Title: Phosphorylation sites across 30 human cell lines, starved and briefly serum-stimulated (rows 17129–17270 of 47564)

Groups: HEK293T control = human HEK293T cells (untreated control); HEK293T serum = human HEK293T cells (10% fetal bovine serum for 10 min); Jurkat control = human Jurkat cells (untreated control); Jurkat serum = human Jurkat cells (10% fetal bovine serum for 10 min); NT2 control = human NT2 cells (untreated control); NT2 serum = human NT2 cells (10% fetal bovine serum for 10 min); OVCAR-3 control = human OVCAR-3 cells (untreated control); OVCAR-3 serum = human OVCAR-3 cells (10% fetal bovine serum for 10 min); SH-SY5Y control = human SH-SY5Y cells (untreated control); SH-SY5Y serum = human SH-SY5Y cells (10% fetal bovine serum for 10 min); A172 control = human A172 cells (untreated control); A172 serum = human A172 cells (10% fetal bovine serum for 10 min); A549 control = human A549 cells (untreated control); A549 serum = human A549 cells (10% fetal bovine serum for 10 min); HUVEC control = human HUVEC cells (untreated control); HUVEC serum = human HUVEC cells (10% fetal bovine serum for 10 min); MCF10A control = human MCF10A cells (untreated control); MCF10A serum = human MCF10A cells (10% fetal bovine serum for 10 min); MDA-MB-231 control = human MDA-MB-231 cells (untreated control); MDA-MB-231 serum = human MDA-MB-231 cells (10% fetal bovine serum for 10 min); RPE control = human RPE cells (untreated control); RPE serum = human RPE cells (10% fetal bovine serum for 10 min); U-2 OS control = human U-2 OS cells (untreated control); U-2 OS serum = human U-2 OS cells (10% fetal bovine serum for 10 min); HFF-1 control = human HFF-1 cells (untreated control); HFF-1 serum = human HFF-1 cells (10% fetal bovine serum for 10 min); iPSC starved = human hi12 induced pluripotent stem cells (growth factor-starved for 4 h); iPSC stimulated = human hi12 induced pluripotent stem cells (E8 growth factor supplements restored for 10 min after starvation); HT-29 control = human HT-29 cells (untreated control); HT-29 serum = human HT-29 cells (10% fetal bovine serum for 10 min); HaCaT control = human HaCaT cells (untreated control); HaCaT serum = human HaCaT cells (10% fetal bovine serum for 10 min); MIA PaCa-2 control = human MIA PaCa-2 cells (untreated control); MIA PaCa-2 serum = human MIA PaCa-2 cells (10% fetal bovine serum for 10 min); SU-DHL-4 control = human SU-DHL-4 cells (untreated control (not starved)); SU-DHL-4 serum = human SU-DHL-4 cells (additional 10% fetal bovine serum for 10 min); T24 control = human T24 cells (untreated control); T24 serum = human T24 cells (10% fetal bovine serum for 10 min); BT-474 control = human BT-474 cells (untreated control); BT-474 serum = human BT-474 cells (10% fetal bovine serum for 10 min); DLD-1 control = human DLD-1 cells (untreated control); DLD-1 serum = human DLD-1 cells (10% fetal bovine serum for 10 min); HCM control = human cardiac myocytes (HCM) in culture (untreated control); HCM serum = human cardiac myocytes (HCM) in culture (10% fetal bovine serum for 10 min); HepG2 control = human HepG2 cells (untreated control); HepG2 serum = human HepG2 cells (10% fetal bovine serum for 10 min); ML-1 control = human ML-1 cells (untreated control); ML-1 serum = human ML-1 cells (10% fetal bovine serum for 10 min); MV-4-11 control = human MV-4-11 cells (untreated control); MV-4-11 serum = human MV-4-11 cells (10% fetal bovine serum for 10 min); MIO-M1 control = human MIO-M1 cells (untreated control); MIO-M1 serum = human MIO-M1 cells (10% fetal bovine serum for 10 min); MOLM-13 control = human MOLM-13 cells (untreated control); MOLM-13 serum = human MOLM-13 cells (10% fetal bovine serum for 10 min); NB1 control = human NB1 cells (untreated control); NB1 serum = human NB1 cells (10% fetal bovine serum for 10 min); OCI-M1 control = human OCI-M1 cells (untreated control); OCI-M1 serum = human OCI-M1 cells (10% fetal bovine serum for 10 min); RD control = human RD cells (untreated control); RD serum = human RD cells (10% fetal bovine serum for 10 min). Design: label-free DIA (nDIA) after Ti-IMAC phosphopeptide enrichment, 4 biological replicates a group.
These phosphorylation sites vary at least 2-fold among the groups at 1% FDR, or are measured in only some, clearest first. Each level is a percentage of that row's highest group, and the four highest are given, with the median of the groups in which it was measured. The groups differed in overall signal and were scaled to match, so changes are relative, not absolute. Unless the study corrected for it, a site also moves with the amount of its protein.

* SGIP1 T247 [Q9BQI5]; HFF-1 control (100), HFF-1 serum (66), SH-SY5Y control (28), ML-1 control (26), median of 18 (6)
* BCOR S1439 [Q6W2J9]; HEK293T control (100), HEK293T serum (93), SH-SY5Y control (65), SH-SY5Y serum (65), median of 30 (33)
* SLC2A14 S499 [Q8TDB8]; HepG2 control (100), HepG2 serum (92), NT2 serum (75), NT2 control (53), median of 16 (11)
* RRAGC S15 [Q9HB90]; HCM serum (100), HCM control (91), HUVEC control (75), RPE control (74), median of 60 (30)
* SRGAP2 S900 [O75044]; NB1 control (100), HT-29 control (61), ML-1 control (54), HT-29 serum (47), median of 34 (19)
* ADD3 S681 [Q9UEY8]; HFF-1 control (100), HFF-1 serum (76), HCM control (76), HCM serum (63), median of 58 (12)
* TOPBP1 S864 [Q92547]; OVCAR-3 control (100), HEK293T control (57), OVCAR-3 serum (40), T24 control (36), median of 34 (12)
* CEP192 S1755 [Q8TEP8]; SU-DHL-4 control (100), SU-DHL-4 serum (85), MV-4-11 serum (75), MOLM-13 control (65), median of 60 (18)
* USP42 S1007 [Q9H9J4]; SU-DHL-4 control (100), U-2 OS control (89), SU-DHL-4 serum (87), SH-SY5Y serum (75), median of 60 (30)
* DMXL2 T2434 [Q8TDJ6]; U-2 OS control (100), MV-4-11 control (96), NB1 control (87), MV-4-11 serum (81), median of 34 (25)
* TNS1 S1398 [Q9HBL0]; U-2 OS control (100), U-2 OS serum (78), MDA-MB-231 control (68), HCM serum (66), median of 26 (20)
* ZNRF1 S120 [Q8ND25]; SH-SY5Y control (100), NB1 control (43), BT-474 serum (29), SH-SY5Y serum (24), median of 18 (14)
* PPP4R4 S775 [Q6NUP7]; HFF-1 control (100), HFF-1 serum (98), HepG2 control (96), HepG2 serum (89), median of 22 (44)
* CHAC1 S16 [Q9BUX1]; iPSC starved (100), iPSC stimulated (93), HEK293T control (55), Jurkat serum (55), median of 22 (7)
* IRS4 Y828 [O14654]; HEK293T serum (100), HEK293T control (99), iPSC stimulated (2), iPSC starved (1), median of 6 (1)
* RALGAPB S359 [Q86X10]; HUVEC control (100), HUVEC serum (95), HT-29 control (73), HT-29 serum (69), median of 60 (31)
* LARP4B S599 [Q92615]; MDA-MB-231 control (100), OCI-M1 control (91), OCI-M1 serum (80), MDA-MB-231 serum (78), median of 56 (42)
* LRIF1 S386 [Q5T3J3]; SH-SY5Y control (100), Jurkat control (88), Jurkat serum (85), SH-SY5Y serum (83), median of 30 (20)
* UACA T278 [Q9BZF9]; HCM control (100), HCM serum (57), HFF-1 control (10), ML-1 control (2), median of 12 (1)
* DOCK6 T2029 [Q96HP0]; BT-474 control (100), DLD-1 control (99), HUVEC serum (94), BT-474 serum (93), median of 56 (11)
* PRKAB1 S182 [Q9Y478]; Jurkat serum (100), Jurkat control (89), RD control (82), ML-1 control (82), median of 60 (32)
* MTCL2 S881 [O94964]; NB1 serum (100), RD control (90), ML-1 control (81), RD serum (80), median of 36 (29)
* TAOK1 S9 [Q7L7X3]; HFF-1 serum (100), HCM serum (92), MIO-M1 serum (80), RPE serum (76), median of 60 (22)
* MDM1 S263 [Q8TC05]; SU-DHL-4 control (100), SU-DHL-4 serum (88), Jurkat control (17), OVCAR-3 control (11), median of 12 (5)
* EPB41 T60 [P11171]; SH-SY5Y control (100), SH-SY5Y serum (93), OCI-M1 serum (28), Jurkat control (23), median of 20 (6)
* PEAK1 S1237 [Q9H792]; HFF-1 control (100), OVCAR-3 control (79), HFF-1 serum (65), OVCAR-3 serum (53), median of 22 (19)
* KIF4A Y1020 [O95239]; U-2 OS serum (100), T24 serum (80), MV-4-11 control (77), MV-4-11 serum (68), median of 44 (14)
* PPIP5K1 S1152 [Q6PFW1]; HT-29 control (100), HT-29 serum (99), NB1 serum (93), NB1 control (89), median of 56 (23)
* TEAD2 S260 [Q15562]; RD serum (100), RD control (98), SH-SY5Y serum (77), SH-SY5Y control (72), median of 50 (23)
* CEP55 S428 [Q53EZ4]; Jurkat control (100), MDA-MB-231 control (91), Jurkat serum (90), T24 serum (88), median of 54 (35)
* PHRF1 T1391 [Q9P1Y6]; DLD-1 serum (100), iPSC stimulated (88), iPSC starved (81), T24 control (74), median of 22 (35)
* TRIM11 S321 [Q96F44]; OCI-M1 serum (100), MIA PaCa-2 serum (64), MIA PaCa-2 control (61), OCI-M1 control (61), median of 18 (26)
* SYDE2 S622 [Q5VT97]; iPSC stimulated (100), iPSC starved (98), DLD-1 control (78), NT2 serum (75), median of 46 (35)
* PKP2 Y631 [Q99959]; HaCaT serum (100), MCF10A control (72), MCF10A serum (69), HaCaT control (53), median of 20 (3)
* AKAP13 S2709 [Q12802]; RPE serum (100), HFF-1 serum (98), HUVEC serum (91), HCM serum (81), median of 60 (25)
* THRAP3 S232 [Q9Y2W1]; iPSC starved (100), RD serum (97), HaCaT serum (96), iPSC stimulated (91), median of 60 (36)
* DDX59 S64 [Q5T1V6]; NB1 serum (100), NB1 control (97), SH-SY5Y control (86), NT2 serum (79), median of 52 (22)
* ZIM2 S26 [Q9NZV7]; HepG2 serum (100), HepG2 control (91), NT2 serum (2), NT2 control (2), median of 8 (<1)
* HIRA S687 [P54198]; NT2 control (100), OCI-M1 serum (93), NB1 control (84), SH-SY5Y control (77), median of 58 (30)
* FRMD4A S640 [Q9P2Q2]; HCM serum (100), HCM control (44), A172 serum (4), iPSC stimulated (<1), median of 6 (<1)
* MTX3 S311 [Q5HYI7]; SH-SY5Y control (100), OVCAR-3 control (94), NB1 serum (90), SH-SY5Y serum (90), median of 58 (22)
* PEX19 S35 [P40855]; HCM serum (100), NB1 serum (62), MIO-M1 serum (55), HFF-1 serum (52), median of 60 (23)
* BSDC1 S374 [Q9NW68]; BT-474 control (100), BT-474 serum (97), OVCAR-3 control (72), MIO-M1 control (67), median of 28 (16)
* SUPT5H T784 [O00267]; HT-29 control (100), iPSC starved (86), NT2 control (86), NT2 serum (76), median of 60 (32)
* NHSL1 S1388 [Q5SYE7]; HUVEC control (100), HepG2 control (92), HepG2 serum (86), HUVEC serum (72), median of 46 (29)
* DOT1L T480 [Q8TEK3]; Jurkat control (100), Jurkat serum (92), OCI-M1 control (79), MOLM-13 serum (75), median of 28 (21)
* SNX17 S38 [Q15036]; SU-DHL-4 control (100), SU-DHL-4 serum (83), NB1 control (65), NB1 serum (64), median of 52 (11)
* LYN Y473 [P07948]; MOLM-13 serum (100), MOLM-13 control (77), OCI-M1 serum (72), OCI-M1 control (61), median of 10 (24)
* XRN1 S396 [Q8IZH2]; HCM control (100), HCM serum (63), HFF-1 serum (41), MIO-M1 serum (26), median of 22 (8)
* CDK13 S437 [Q14004]; SU-DHL-4 control (100), NT2 control (97), SU-DHL-4 serum (83), BT-474 control (72), median of 60 (31)
* RHBDF1 S76 [Q96CC6]; HCM serum (100), HCM control (89), HT-29 control (80), HT-29 serum (77), median of 46 (13)
* GPHN S270 [Q9NQX3]; OVCAR-3 control (100), OVCAR-3 serum (93), HEK293T control (77), HaCaT control (76), median of 36 (35)
* SLC24A3 S308 [Q9HC58]; BT-474 control (100), BT-474 serum (99), OCI-M1 serum (49), OCI-M1 control (46), median of 6 (46)
* HIVEP1 S571 [P15822]; HUVEC control (100), HUVEC serum (93), SH-SY5Y control (88), SU-DHL-4 control (86), median of 34 (31)
* IRAK1 S371 [P51617]; T24 control (100), HEK293T control (85), HT-29 serum (83), HT-29 control (81), median of 42 (28)
* CNOT2 S126 [Q9NZN8]; SH-SY5Y control (100), T24 control (58), SH-SY5Y serum (56), RD control (32), median of 26 (12)
* CCAR2 S808 [Q8N163]; Jurkat control (100), SU-DHL-4 control (34), SU-DHL-4 serum (24), Jurkat serum (19), median of 20 (3)
* LRRC7 T570 [Q96NW7]; HFF-1 serum (100), HFF-1 control (87), HUVEC serum (22), ML-1 serum (22), median of 22 (11)
* PLCG1 S1221 [P19174]; NT2 control (100), NT2 serum (92), A172 serum (86), MDA-MB-231 serum (84), median of 52 (24)
* CCDC88A S1583 [Q3V6T2]; SU-DHL-4 serum (100), SU-DHL-4 control (96), HUVEC control (86), HCM serum (55), median of 44 (19)
* PSME4 S1121 [Q14997]; DLD-1 control (100), A549 control (93), DLD-1 serum (90), A549 serum (86), median of 60 (33)
* NFIB S333 [O00712]; HCM serum (100), HCM control (93), OVCAR-3 control (88), OVCAR-3 serum (72), median of 40 (21)
* TNFAIP3 S573 [P21580]; MOLM-13 control (100), MOLM-13 serum (79), Jurkat control (66), Jurkat serum (58), median of 38 (10)
* ATAD2 T1158 [Q6PL18]; HT-29 control (100), BT-474 control (91), MOLM-13 control (78), HT-29 serum (74), median of 36 (25)
* PLEKHA6 S443 [Q9Y2H5]; MCF10A control (100), MCF10A serum (47), HT-29 control (45), RD control (34), median of 22 (6)
* MAP4K3 S329 [Q8IVH8]; HFF-1 serum (100), HCM serum (67), HFF-1 control (55), HepG2 serum (51), median of 50 (19)
* NPIPB13 S1100 [A6NJU9]; SU-DHL-4 control (100), SU-DHL-4 serum (94), Jurkat control (61), Jurkat serum (9), median of 6 (9)
* TRRAP S2077 [Q9Y4A5]; MV-4-11 control (100), MV-4-11 serum (78), U-2 OS serum (76), MCF10A serum (75), median of 60 (21)
* RBM12B S710 [Q8IXT5]; OCI-M1 serum (100), OCI-M1 control (97), MOLM-13 control (94), MV-4-11 control (94), median of 60 (45)
* EHHADH T307 [Q08426]; HepG2 control (100), HepG2 serum (91), HCM control (24), HCM serum (19), median of 22 (10)
* AKAP11 T1104 [Q9UKA4]; NB1 control (100), HUVEC control (54), Jurkat serum (44), A172 serum (39), median of 44 (8)
* PPARGC1B S239 [Q86YN6]; MV-4-11 serum (100), Jurkat control (57), Jurkat serum (49), HaCaT serum (42), median of 22 (13)
* GAPVD1 S466 [Q14C86]; HUVEC control (100), HEK293T control (83), HUVEC serum (79), A172 control (76), median of 60 (25)
* PBRM1 S689 [Q86U86]; MOLM-13 serum (100), MOLM-13 control (93), SU-DHL-4 control (72), SU-DHL-4 serum (46), median of 24 (9)
* IGFBP3 S148 [P17936]; HFF-1 control (100), HFF-1 serum (91), HaCaT control (17), HUVEC control (14), median of 14 (5)
* MYH10 S814 [P35580]; A549 control (100), A549 serum (76), iPSC stimulated (2), iPSC starved (2), median of 8 (<1)
* FLOT1 S19 [O75955]; MCF10A control (100), HepG2 serum (93), HCM control (89), RPE serum (87), median of 38 (18)
* KLC2 S589 [Q9H0B6]; HaCaT serum (100), MIO-M1 serum (97), MDA-MB-231 serum (89), HCM serum (87), median of 60 (29)
* ARLN S34 [Q8WVX3]; T24 control (100), T24 serum (63), iPSC starved (62), MIA PaCa-2 serum (59), median of 14 (38)
* FAM83H S867 [Q6ZRV2]; HaCaT control (100), MCF10A control (59), BT-474 control (58), BT-474 serum (52), median of 10 (36)
* YEATS2 S536 [Q9ULM3]; NT2 control (100), NT2 serum (78), MV-4-11 serum (59), MV-4-11 control (58), median of 46 (21)
* ZNF524 S5 [Q96C55]; MV-4-11 serum (100), MV-4-11 control (95), DLD-1 control (66), BT-474 control (50), median of 30 (25)
* TSPYL2 S16 [Q9H2G4]; NT2 control (100), MIA PaCa-2 control (85), MIA PaCa-2 serum (79), T24 serum (75), median of 54 (11)
* HERC1 S2738 [Q15751]; SU-DHL-4 control (100), T24 control (86), SU-DHL-4 serum (83), HaCaT serum (58), median of 20 (30)
* DAXX S702 [Q9UER7]; SH-SY5Y control (100), OCI-M1 control (96), OCI-M1 serum (92), MV-4-11 serum (91), median of 60 (36)
* TBC1D16 S260 [Q8TBP0]; NT2 serum (100), SH-SY5Y serum (99), SH-SY5Y control (87), NT2 control (84), median of 54 (22)
* HSPA4 S76 [P34932]; MCF10A control (100), MCF10A serum (99), MIA PaCa-2 serum (66), MIA PaCa-2 control (45), median of 60 (13)
* CEP170 S589 [Q5SW79]; HCM control (100), HCM serum (62), HFF-1 control (9), BT-474 control (5), median of 20 (2)
* THUMPD1 S339 [Q9NXG2]; T24 serum (100), MIA PaCa-2 control (95), MIA PaCa-2 serum (88), ML-1 serum (82), median of 34 (29)
* CBX2 S302 [Q14781]; iPSC starved (100), iPSC stimulated (83), SH-SY5Y control (80), NT2 control (59), median of 28 (11)
* PRKCD S664 [Q05655]; MCF10A serum (100), HFF-1 control (96), HFF-1 serum (86), MCF10A control (82), median of 60 (32)
* POU2F1 T270 [P14859]; SU-DHL-4 control (100), SU-DHL-4 serum (87), NT2 control (72), iPSC stimulated (58), median of 56 (21)
* IWS1 S289 [Q96ST2]; MIA PaCa-2 control (100), T24 serum (98), Jurkat control (88), SU-DHL-4 serum (75), median of 42 (12)
* FLNB S730 [O75369]; MDA-MB-231 serum (100), MDA-MB-231 control (76), HUVEC control (28), HaCaT serum (26), median of 28 (9)
* ZSWIM8 S53 [A7E2V4]; HCM control (100), SH-SY5Y control (92), SH-SY5Y serum (90), T24 serum (70), median of 60 (26)
* MTSS2 S612 [Q765P7]; A172 serum (100), A172 control (91), HFF-1 control (64), MIO-M1 serum (60), median of 56 (18)
* KIF4A S815 [O95239]; HaCaT control (100), HaCaT serum (88), T24 serum (86), MIA PaCa-2 control (83), median of 20 (41)
* BNIP3L S166 [O60238]; HCM serum (100), HFF-1 serum (34), HCM control (27), HFF-1 control (18), median of 26 (3)
* KDM5C S897 [P41229]; MCF10A control (100), HT-29 serum (96), MCF10A serum (90), HT-29 control (88), median of 60 (32)
* KIF20A S49 [O95235]; HaCaT serum (100), Jurkat control (91), Jurkat serum (91), HaCaT control (80), median of 32 (32)
* NDRG4 S317 [Q9ULP0]; HUVEC control (100), RPE serum (84), HUVEC serum (78), RPE control (44), median of 20 (16)
* CLMP Y333 [Q9H6B4]; HCM serum (100), HCM control (83), HFF-1 control (53), MIO-M1 serum (25), median of 12 (11)
* CPSF6 T407 [Q16630]; iPSC stimulated (100), MOLM-13 control (100), A172 serum (89), MOLM-13 serum (88), median of 56 (47)
* MAP2 S836 and/or T838 [P11137]; NB1 serum (100), NB1 control (78), MIO-M1 serum (46), RD control (36), median of 12 (19)
* DEPDC1B S160 [Q8WUY9]; ML-1 control (100), ML-1 serum (99), iPSC stimulated (76), iPSC starved (75), median of 56 (18)
* PAK5 S277 [Q9P286]; SH-SY5Y control (100), SH-SY5Y serum (96), HEK293T control (11), HEK293T serum (7), median of 12 (3)
* ATXN2 S889 [Q99700]; MDA-MB-231 control (100), U-2 OS control (94), MDA-MB-231 serum (93), U-2 OS serum (87), median of 60 (47)
* ZNF408 S338 [Q9H9D4]; Jurkat control (100), HaCaT serum (72), HaCaT control (58), HT-29 serum (48), median of 50 (11)
* EPHA2 Y575 [P29317]; MIA PaCa-2 control (100), MIA PaCa-2 serum (98), A549 control (87), HUVEC control (86), median of 32 (51)
* NOP58 S351 [Q9Y2X3]; NT2 control (100), SU-DHL-4 control (87), SU-DHL-4 serum (81), HEK293T control (78), median of 60 (24)
* SLC19A1 S225 [P41440]; MIA PaCa-2 serum (100), MIA PaCa-2 control (98), HEK293T control (62), Jurkat control (47), median of 28 (6)
* KIAA1958 S195 [Q8N8K9]; SH-SY5Y serum (100), SH-SY5Y control (48), NT2 serum (38), HT-29 serum (30), median of 16 (18)
* R3HDM1 S142 [Q15032]; Jurkat serum (100), RPE serum (70), U-2 OS serum (68), A549 serum (60), median of 40 (19)
* RNF214 S497 [Q8ND24]; SH-SY5Y serum (100), T24 serum (91), SH-SY5Y control (77), HUVEC serum (67), median of 20 (36)
* TCOF1 S1378 [Q13428]; SU-DHL-4 control (100), SU-DHL-4 serum (96), HEK293T control (72), MIA PaCa-2 control (71), median of 60 (24)
* PHLDB1 S470 [Q86UU1]; HFF-1 control (100), MIO-M1 control (91), A172 serum (71), A172 control (61), median of 42 (16)
* FHIP2A S617 [Q5W0V3]; Jurkat serum (100), Jurkat control (96), RPE control (72), NB1 serum (69), median of 60 (19)
* OFD1 S774 [O75665]; MV-4-11 control (100), BT-474 serum (99), MV-4-11 serum (99), MOLM-13 control (91), median of 58 (17)
* AHNAK2 S820 [Q8IVF2]; HCM control (100), HCM serum (31), HaCaT control (22), RPE control (15), median of 26 (5)
* HMGA1 S49 [P17096]; NT2 control (100), T24 control (97), MDA-MB-231 control (76), T24 serum (63), median of 50 (7)
* MTCL1 S1302 [Q9Y4B5]; A549 control (100), HCM control (75), A549 serum (66), HCM serum (56), median of 20 (12)
* ANKRD12 S1189 [Q6UB98]; BT-474 serum (100), BT-474 control (94), MV-4-11 serum (72), SU-DHL-4 control (70), median of 60 (34)
* RTEL1 S791 [Q9NZ71]; HEK293T control (100), HT-29 control (93), HEK293T serum (70), T24 serum (55), median of 36 (14)
* VAT1 S2 [Q99536]; A172 serum (100), HUVEC control (93), HUVEC serum (81), A172 control (80), median of 50 (14)
* TICRR S1433 [Q7Z2Z1]; Jurkat control (100), HEK293T control (95), Jurkat serum (92), NT2 control (90), median of 46 (12)
* PHF1 S420 [O43189]; HCM serum (100), OCI-M1 serum (89), OCI-M1 control (82), ML-1 serum (51), median of 26 (15)
* DEPDC1 S391 [Q5TB30]; OVCAR-3 control (100), OVCAR-3 serum (94), DLD-1 serum (72), MDA-MB-231 serum (53), median of 16 (12)
* DMRTA2 S208 [Q96SC8]; MIO-M1 control (100), DLD-1 serum (70), DLD-1 control (67), MIO-M1 serum (67), median of 12 (9)
* SRRM2 S2365 [Q9UQ35]; T24 control (100), HT-29 control (69), MIA PaCa-2 serum (68), DLD-1 serum (66), median of 36 (37)
* PARD3 S221 [Q8TEW0]; A549 control (100), A549 serum (91), HT-29 control (77), T24 control (73), median of 46 (49)
* HELZ S1883 [P42694]; HEK293T control (100), SH-SY5Y control (88), SH-SY5Y serum (83), HEK293T serum (76), median of 54 (22)
* CAMK1D Y198 [Q8IU85]; MV-4-11 serum (100), MV-4-11 control (85), OCI-M1 serum (83), RD control (79), median of 8 (74)
* MGMT S201 [P16455]; SU-DHL-4 control (100), HaCaT control (97), SU-DHL-4 serum (94), HaCaT serum (79), median of 50 (15)
* SPTBN2 S2359 [O15020]; RPE serum (100), OVCAR-3 serum (83), BT-474 serum (43), OVCAR-3 control (42), median of 32 (5)
* TRPS1 S90 [Q9UHF7]; BT-474 control (100), BT-474 serum (99), OVCAR-3 control (61), NB1 serum (51), median of 22 (27)
* PLEKHA3 S236 [Q9HB20]; HEK293T serum (100), U-2 OS serum (97), HEK293T control (92), A549 serum (87), median of 38 (24)
* NCAPD3 S517 [P42695]; MV-4-11 control (100), MV-4-11 serum (80), Jurkat control (42), HEK293T serum (36), median of 16 (15)
* HIRA S675 [P54198]; MV-4-11 control (100), MV-4-11 serum (83), HEK293T serum (50), SU-DHL-4 control (49), median of 44 (7)
* CREBZF S16 [Q9NS37]; iPSC stimulated (100), A549 serum (98), iPSC starved (86), A549 control (85), median of 34 (29)
* SCAF11 S533 [Q99590]; SU-DHL-4 control (100), SU-DHL-4 serum (95), NT2 control (85), NT2 serum (65), median of 56 (33)
* MCM2 S41 [P49736]; SU-DHL-4 serum (100), SU-DHL-4 control (82), MIA PaCa-2 serum (73), MIA PaCa-2 control (71), median of 60 (25)
* SYNPO2 T517 [Q9UMS6]; SH-SY5Y control (100), SH-SY5Y serum (78), RD serum (56), RD control (46), median of 18 (9)